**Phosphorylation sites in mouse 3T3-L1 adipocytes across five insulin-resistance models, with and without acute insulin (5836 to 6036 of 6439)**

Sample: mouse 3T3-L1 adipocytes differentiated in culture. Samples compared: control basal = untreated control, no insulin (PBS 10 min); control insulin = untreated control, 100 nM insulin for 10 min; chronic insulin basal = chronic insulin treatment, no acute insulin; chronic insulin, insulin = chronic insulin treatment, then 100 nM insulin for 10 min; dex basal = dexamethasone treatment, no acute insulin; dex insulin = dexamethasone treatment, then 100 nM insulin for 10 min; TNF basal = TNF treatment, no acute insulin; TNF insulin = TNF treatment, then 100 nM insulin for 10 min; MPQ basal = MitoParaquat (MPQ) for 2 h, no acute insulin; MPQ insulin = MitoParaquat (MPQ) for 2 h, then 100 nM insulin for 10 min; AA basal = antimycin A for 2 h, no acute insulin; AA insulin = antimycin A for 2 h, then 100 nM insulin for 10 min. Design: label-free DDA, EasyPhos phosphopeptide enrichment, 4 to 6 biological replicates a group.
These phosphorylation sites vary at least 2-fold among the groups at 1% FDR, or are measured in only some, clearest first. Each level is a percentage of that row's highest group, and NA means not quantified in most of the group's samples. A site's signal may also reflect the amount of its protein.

gene,residue,accession,control basal,control insulin,chronic insulin basal,"chronic insulin, insulin",dex basal,dex insulin,TNF basal,TNF insulin,MPQ basal,MPQ insulin,AA basal,AA insulin
Vps26b,S319,Q8C0E2,74,66,56,41,45,45,63,75,65,66,90,100
Ttc1,S69,Q91Z38,NA,45,81,100,55,47,69,57,62,60,69,57
Casc3,S263,Q8K3W3,59,50,97,89,100,68,84,65,67,62,77,67
Otud4,S1000,B2RRE7,50,77,53,78,62,100,69,83,42,98,44,57
Mprip,S364,P97434,76,100,79,85,48,76,95,81,65,88,57,60
Snx2,S97,Q9CWK8,90,66,100,47,81,50,77,40,97,46,52,47
Enah,T359,Q03173,74,77,NA,100,58,16,NA,NA,NA,72,52,64
Fcho2,S495,Q3UQN2,67,94,95,77,100,92,60,61,54,70,44,68
Trmt10a,T21,Q8C1Z8,58,60,100,72,52,47,77,81,75,58,80,85
Cdk13,S318,Q69ZA1,98,81,59,43,100,76,53,49,83,69,71,89
Cabin1,S2111,G3X8Q1,83,NA,97,84,NA,NA,100,41,84,NA,67,NA
Pcolce,S284,Q61398,65,81,100,81,NA,NA,46,NA,59,60,73,60
Pde3b,S277,Q61409,NA,91,NA,29,28,31,NA,61,30,100,NA,68
Rybp,S211 and/or S214,Q8CCI5,63,48,100,86,55,45,80,57,75,65,80,58
Vps13c,T1397,Q8BX70,98,100,75,88,65,69,44,48,77,77,75,93
Letmd1,S190,Q924L1,74,59,NA,NA,99,100,NA,NA,NA,45,42,NA
Mon1a,S56,Q6PDG8,100,91,54,49,65,62,58,65,87,78,90,94
Map2k2,S295,Q63932,82,100,99,83,49,78,49,66,78,75,73,79
Ncor1,S1997,Q60974,62,55,68,77,61,63,100,76,62,75,68,39
Triobp,S47,Q99KW3,NA,86,46,NA,18,39,57,84,54,97,NA,100
Nmnat1,S137,Q9EPA7,100,95,95,72,56,48,57,60,97,91,99,93
Setd1a,S1189 and/or T1190,E9PYH6,NA,65,43,16,NA,NA,NA,47,49,NA,100,41
Cdk13,S326,Q69ZA1,100,79,60,44,97,76,54,46,83,68,75,89
Pygo2,T268,Q80V76,49,51,90,100,88,58,76,71,74,72,77,72
Wnk1,S2006,P83741,NA,73,NA,100,52,51,93,60,66,67,NA,37
Mycbp2,T2866,Q7TPH6,NA,NA,82,47,NA,NA,68,100,NA,NA,82,97
Ncl,S403,P09405,45,48,54,57,77,76,97,100,50,56,56,57
Bltp3a,S914,B2KF50,96,100,66,69,66,67,45,74,96,86,97,92
Dennd4c,S1274,A6H8H2,78,87,53,59,91,100,49,74,53,75,49,73
Tjp1,T267,P39447,53,NA,NA,58,72,69,NA,100,44,52,19,17
Ep400,S923,Q8CHI8,100,81,46,51,67,66,44,60,78,64,67,77
Mdn1,S4927,A2ANY6,95,94,58,43,89,92,77,91,94,77,85,100
Eva1a,T117,Q91WM6,50,42,71,41,NA,NA,NA,100,NA,46,54,45
Stx4,S117,P70452,60,49,64,62,75,67,100,96,82,72,96,71
Pitpnm1,S667,O35954,47,44,NA,NA,100,47,49,23,40,23,48,65
Mast3,S370,Q3U214,100,97,60,47,56,41,42,47,85,75,74,69
Ttyh2,S504,Q3TH73,17,80,NA,63,NA,NA,NA,100,NA,85,18,52
Peak1,S569,Q69Z38,NA,93,NA,100,NA,NA,NA,NA,43,84,44,71
Specc1l,T398,Q2KN98,NA,50,NA,NA,26,77,25,77,53,61,NA,100
Med1,S1441,Q925J9,100,NA,49,54,50,NA,55,61,68,18,60,59
Map7d1,S552,A2AJI0,78,76,59,41,69,50,100,91,73,71,72,90
Ccnk,S9,O88874,100,93,66,61,65,49,56,63,94,84,88,93
Tfe3,S553,Q64092,60,42,68,79,58,44,100,84,66,49,60,53
Rgl3,S707,Q3UYI5,NA,100,NA,63,NA,NA,NA,83,43,76,NA,76
Rnf113a2,S84 and/or S85,Q14B01,76,64,87,100,66,59,67,48,76,90,97,82
Prickle1,S592,Q3U5C7,96,100,75,83,86,94,49,52,88,100,85,86
Lpin1,S106,Q91ZP3,NA,NA,NA,NA,NA,100,NA,NA,NA,38,NA,NA
Baz1b,S1466,Q9Z277,60,18,23,14,30,100,29,24,21,21,NA,31
Szt2,S1650,A2A9C3,84,100,54,49,70,85,53,72,65,77,53,70
Gemin5,T1416,Q8BX17,47,NA,29,82,58,88,33,NA,27,100,38,53
Itprid2,S667,Q922B9,89,92,96,100,94,96,65,63,81,80,56,47
Erbin,S1174,Q80TH2,39,NA,45,100,66,NA,78,NA,47,NA,35,NA
Tsfm,S266,Q9CZR8,29,56,78,91,NA,NA,NA,79,100,86,NA,69
Akt1,T479,P31750,NA,94,NA,NA,NA,100,NA,74,NA,57,NA,26
Ark2n,S34,Q8BH50,63,60,99,100,59,47,70,67,78,77,83,79
Pcdh1,S955,Q8CFX3,66,19,29,NA,15,17,21,NA,NA,100,NA,23
Prune2,S2638,Q52KR3,66,72,59,53,100,84,69,79,49,45,61,52
Nckap5l,S489,Q6GQX2,58,NA,100,98,44,NA,83,91,81,65,62,59
Letmd1,S192,Q924L1,100,80,76,76,83,62,41,46,82,66,69,84
Map7d1,S544,A2AJI0,94,84,80,53,74,46,100,95,78,66,80,88
Sympk,S1260,Q80X82,100,77,47,46,69,63,55,52,78,68,73,74
Myo9a,S1259,Q8C170,100,98,92,81,45,56,65,78,80,84,76,79
Med1,S1209,Q925J9,51,70,47,69,93,100,90,90,51,84,54,55
Pxn,S302,Q8VI36,49,54,83,100,44,41,88,59,64,77,71,64
Micall2,S659,Q3TN34,NA,NA,NA,16,NA,NA,95,100,NA,NA,22,NA
Sorbs1,S67,Q62417,20,34,NA,100,38,58,NA,14,20,63,29,18
Sipa1l1,S1544,Q8C0T5,65,100,78,72,63,53,73,74,56,97,47,61
Zswim8,S1157,Q3UHH1,NA,75,76,14,NA,NA,94,100,71,55,12,65
Polr1f,S302,Q78WZ7,38,NA,100,44,NA,NA,89,NA,44,28,31,27
Epb41l2,S46,O70318,100,93,62,66,61,50,94,92,85,76,77,74
Myo9b,S1245,Q9QY06,100,91,77,68,45,46,85,94,83,64,89,96
Glul,Y349,P15105,NA,NA,NA,NA,NA,NA,NA,NA,NA,100,41,NA
Aprt,S15,P08030,65,59,82,75,63,59,100,82,44,49,62,44
Dmpk,T538,P54265,NA,66,NA,NA,24,NA,NA,62,NA,78,NA,100
Rer1,S100,Q9CQU3,45,66,32,14,39,41,30,NA,31,63,62,100
Canx,S56,P35564,57,62,100,76,42,44,52,56,67,65,57,72
P2ry2,T324,P35383,NA,NA,98,NA,NA,NA,31,58,NA,NA,NA,100
Cast,S377,P51125,54,46,85,100,NA,NA,24,60,27,53,28,29
Tanc1,S204,Q0VGY8,99,94,100,93,NA,48,83,92,86,80,81,92
Spp1,S246,P10923,NA,NA,NA,NA,NA,NA,100,40,NA,NA,NA,NA
Nap1l4,S7,Q78ZA7,66,63,96,89,100,85,88,89,68,68,62,46
Nhsl3,S842,A2A7S8,100,53,68,92,43,43,92,69,81,72,63,46
Ahnak,S290,E9Q616,NA,62,30,66,NA,90,NA,100,NA,66,NA,22
Med13l,S918,Q6JPI3,100,94,65,45,73,81,68,82,88,84,82,88
Strip2,S364,Q8C9H6,89,76,61,43,77,57,78,89,100,84,93,81
Epb41l1,S648,Q9Z2H5,100,83,66,85,49,45,62,65,78,88,89,89
Eif2ak2,S110,Q03963,48,NA,72,NA,NA,49,100,86,73,33,55,NA
Mta3,S547,Q924K8,100,90,46,48,57,55,54,66,73,63,64,72
Ift140,S1445,E9PY46,94,100,NA,NA,NA,54,NA,45,61,79,91,99
Clasp1,S794,Q80TV8,100,70,77,77,53,42,82,51,99,NA,70,NA
Synm,S1369,Q70IV5,28,NA,54,69,NA,NA,NA,NA,100,62,44,NA
Sh3bp5l,S361,Q99LH9,71,47,60,85,100,87,60,57,87,94,94,81
Deptor,S235,Q570Y9,98,100,48,53,51,53,49,43,79,87,86,66
Cds2,T40,Q99L43,100,90,47,47,53,47,51,67,95,74,78,83
Sipa1l1,S1149,Q8C0T5,72,57,90,100,66,46,84,81,69,54,71,61
Agfg1,S162,Q8K2K6,NA,NA,NA,NA,100,78,NA,NA,NA,NA,54,46
Cald1,S129,E9QA15,100,31,NA,76,39,NA,78,63,69,50,37,40
Kifap3,S102,P70188,90,73,58,46,83,68,57,66,100,73,71,73
Fgd1,S116,P52734,85,75,70,56,61,48,100,99,85,58,64,63
Fam193a,S683,Q8CGI1,NA,100,51,36,NA,80,45,64,49,96,36,74
Rbbp6,S517,P97868,78,72,53,67,100,89,59,52,81,66,48,44
Gprin3,S568 and/or S572,Q8BWS5,61,50,81,65,69,56,100,74,79,75,87,73
Zbtb4,S559,Q5F293,100,74,44,43,74,63,77,69,75,75,75,81
Tjp1,S1585,P39447,100,31,NA,NA,NA,47,39,42,39,29,32,21
Baz1b,S1468,Q9Z277,99,88,65,50,99,93,75,84,100,86,98,93
Brat1,S748,Q8C3R1,100,NA,32,22,19,29,38,21,NA,51,64,NA
Ccdc86,S18,Q9JJ89,58,53,53,43,81,61,100,86,64,56,62,57
Erbin,S929,Q80TH2,NA,NA,NA,NA,100,33,41,24,NA,NA,NA,22
Srsf11,S462,E9Q6E5,81,61,59,46,100,77,64,47,82,70,80,79
Dgkq,S22 and/or S26,Q6P5E8,100,70,49,57,50,46,55,48,89,61,64,50
Git2,S535,Q9JLQ2,60,52,100,85,66,68,55,52,66,43,NA,42
Aldh1a7,S2,O35945,100,96,52,55,94,90,49,53,82,84,79,71
Clec16a,S406,Q80U30,100,97,59,48,63,48,46,69,91,72,84,85
Aarsd1,S409,Q3THG9,55,57,65,57,89,100,44,48,51,54,56,55
Nup93,S767,Q8BJ71,100,96,58,51,86,84,46,88,83,74,78,97
Dnmt3a,T253,O88508,81,99,29,86,NA,28,29,59,90,100,80,76
Pcm1,S65,Q9R0L6,55,48,71,100,80,65,73,61,52,70,61,72
Atrx,S1339,Q61687,99,96,64,47,89,79,70,86,93,73,95,100
Dixdc1,S287,Q80Y83,34,73,NA,NA,25,100,NA,NA,NA,87,NA,NA
Mavs,S179,Q8VCF0,58,73,47,73,81,98,42,NA,59,100,56,69
Safb,T362,D3YXK2,NA,85,NA,NA,86,48,100,NA,NA,NA,NA,NA
Jcad,S992,Q5DTX6,23,43,NA,NA,38,100,NA,63,46,74,87,33
Med1,T1217,Q925J9,50,70,54,63,92,100,90,90,50,86,54,57
Lrch4,S25,Q921G6,77,100,79,97,47,60,53,63,59,82,55,60
Efr3a,S692,Q8BG67,100,83,49,49,82,76,60,58,87,68,72,70
Zfp280b,S137,Q505F4,71,73,100,97,49,48,63,75,64,75,73,64
Trappc12,S30,Q8K2L8,NA,27,NA,NA,67,18,48,100,NA,28,52,45
Sox5,S370,P35710,82,70,56,58,100,88,59,48,82,90,65,63
Sin3a,S1113,Q60520,100,82,50,43,74,77,52,58,81,74,70,84
Mdh1,S333,P14152,78,100,46,45,66,71,60,66,76,72,61,60
Helb,S942,Q6NVF4,100,NA,38,NA,NA,NA,NA,36,26,66,NA,NA
Nop53,S305,Q8BK35,100,80,69,49,87,71,89,94,66,63,65,88
Srrm2,S1216,Q8BTI8,86,60,54,50,100,69,76,55,76,67,71,69
Neo1,S1330,P97798,100,88,90,95,59,46,79,70,95,98,83,96
Mtmr1,S657,Q9Z2C4,100,88,56,63,61,69,47,52,89,76,80,81
Pkn2,T957,Q8BWW9,100,84,55,46,60,55,58,68,80,63,78,73
Ywhae,S46,P62259,NA,53,94,73,100,85,55,NA,50,47,59,54
Ahnak,S5620,E9Q616,75,62,90,74,66,45,93,67,92,70,100,74
Rfx1,S152,P48377,58,49,45,53,100,72,44,44,59,57,47,53
Ulk1,S538,O70405,NA,100,NA,64,NA,54,NA,78,NA,86,NA,63
Thrap3,S616,Q569Z6,NA,63,38,70,NA,100,52,NA,NA,73,80,NA
Ttf1,S451,Q62187,NA,36,56,100,NA,64,32,NA,NA,NA,13,57
Nap1l1,S10,P28656,61,48,73,58,55,50,100,76,80,66,57,46
Wiz,T1031,O88286,49,NA,NA,NA,NA,NA,NA,NA,NA,100,NA,NA
Rbbp6,S1179,P97868,78,66,56,47,100,85,73,57,84,70,75,77
Tnks1bp1,S1290,P58871,66,62,95,100,48,45,89,80,63,73,78,71
Cpsf7,T203,Q8BTV2,91,63,74,61,96,62,62,48,79,70,100,79
Tns2,T1008,Q8CGB6,67,NA,21,46,48,NA,42,100,50,NA,30,46
Atrx,S912,Q61687,88,85,62,47,70,58,100,94,81,86,86,87
Ddx20,S679,Q9JJY4,40,24,NA,84,NA,24,100,92,NA,71,NA,48
Zfyve26,S1883,Q5DU37,100,100,61,53,51,54,45,64,92,70,81,88
Tex264,S302,E9Q137,45,59,75,81,50,52,100,92,45,53,66,45
Plekhg5,S964,Q66T02,95,79,59,59,92,100,53,49,83,64,83,71
Bclaf1,T305,Q8K019,58,49,63,55,100,88,100,84,75,62,87,74
Med19,S196,Q8C1S0,NA,56,NA,23,86,58,74,100,NA,46,NA,71
Smarcc2,S306,Q6PDG5,92,100,65,74,91,91,47,56,85,82,94,95
Sipa1l2,T196,Q80TE4,100,NA,NA,NA,48,62,55,30,83,NA,77,NA
Foxk2,S419,Q3UCQ1,70,81,80,100,NA,78,50,75,44,84,NA,51
Tomm70,S112,Q9CZW5,85,65,NA,48,NA,100,73,NA,NA,79,52,25
Spen,S2128,Q62504,81,78,56,59,100,70,68,45,70,59,78,70
Pdzd2,S947,E9Q1M1,88,87,71,48,76,64,84,75,100,88,68,58
Heatr3,T31,Q8BQM4,77,80,81,92,NA,30,54,100,37,NA,NA,22
Exoc7,S245,O35250,84,80,66,57,59,45,61,NA,NA,86,95,100
Dnttip2,S137,Q8R2M2,48,53,70,74,73,100,78,67,57,66,76,71
Ahnak,S5292,E9Q616,49,55,67,65,64,58,64,67,50,54,91,100
Nup214,S637,Q80U93,49,75,46,NA,68,100,NA,73,45,63,54,64
Ptdss1,S442,Q99LH2,100,94,71,68,59,59,49,59,85,68,81,90
Gapvd1,S903,Q6PAR5,69,65,36,33,100,79,51,NA,52,53,NA,NA
Lmna,S17,P48678,NA,NA,24,NA,56,100,58,40,NA,NA,NA,NA
Clip2,S18,Q9Z0H8,51,33,84,100,NA,NA,93,71,72,89,70,63
Max,S11,P28574,NA,45,79,56,52,NA,99,100,45,NA,64,57
Yap1,S46,P46938,70,51,68,76,78,47,73,62,78,63,100,81
Pwp1,S49,Q99LL5,NA,80,56,77,NA,51,100,99,31,29,NA,65
Nek1,S1076,P51954,17,28,100,46,28,NA,24,14,36,36,95,14
Braf,S348,P28028,100,91,58,63,51,49,54,51,86,82,82,84
Lpin3,S94,Q99PI4,53,59,79,61,100,85,71,73,51,51,47,50
Dlc1,T169,Q9R0Z9,51,16,15,23,79,NA,23,100,46,48,48,47
Ubr4,S362,A2AN08,NA,100,NA,NA,NA,48,NA,NA,NA,64,NA,NA
Specc1l,S833,Q2KN98,80,73,100,53,55,46,95,92,78,78,69,73
Nfia,S297,Q02780,28,90,NA,NA,36,32,100,51,78,100,22,38
Atp2b4,S329,Q6Q477,100,75,73,49,65,55,62,66,84,70,74,60
Nelfe,S131,P19426,NA,57,NA,NA,NA,100,NA,NA,NA,66,NA,47
Irs1,S136,P35569,NA,78,NA,NA,NA,57,NA,100,NA,61,NA,62
Tmem209,S131,Q8BRG8,NA,100,NA,NA,NA,39,NA,54,NA,95,NA,56
Hivep2,S406,Q3UHF7,78,68,31,71,NA,NA,100,91,70,88,27,NA
Reep4,S152,Q8K072,100,81,45,46,53,62,68,78,85,64,99,96
Mex3c,T534,Q05A36,86,58,87,75,63,70,46,46,100,70,80,53
Szt2,S1643,A2A9C3,78,43,15,14,47,41,NA,35,47,25,100,54
Mrpl55,T115,Q9CZ83,NA,NA,NA,NA,100,96,NA,47,NA,NA,NA,NA
Zc3h13,S77,E9Q784,61,47,67,65,100,67,61,51,65,65,80,68
Atp6v0a2,S695,P15920,100,85,70,77,71,74,49,66,91,84,83,92
Shprh,S259,Q7TPQ3,100,95,68,50,81,82,63,67,95,79,87,77
Ahnak2,T688,Q3URZ6,NA,NA,78,NA,44,23,NA,NA,54,50,NA,100
Dnttip2,S133,Q8R2M2,48,53,70,74,89,100,78,67,57,66,76,71
Dock7,S440,Q8R1A4,89,100,49,47,94,74,51,78,62,66,87,95
Pym1,S138,Q8CHP5,NA,78,NA,61,NA,55,NA,41,NA,100,NA,NA
Akt1,S129,P31750,93,100,63,48,57,74,72,82,79,88,79,88
Pnn,S346,O35691,58,63,49,47,100,89,80,85,73,79,71,87
Ubxn7,S258,Q6P5G6,NA,68,NA,NA,NA,99,NA,39,NA,100,NA,21
Ist1,Y245,Q9CX00,NA,97,NA,45,NA,85,NA,56,NA,100,NA,68
Mavs,S157,Q8VCF0,66,56,63,91,96,NA,52,75,54,100,25,44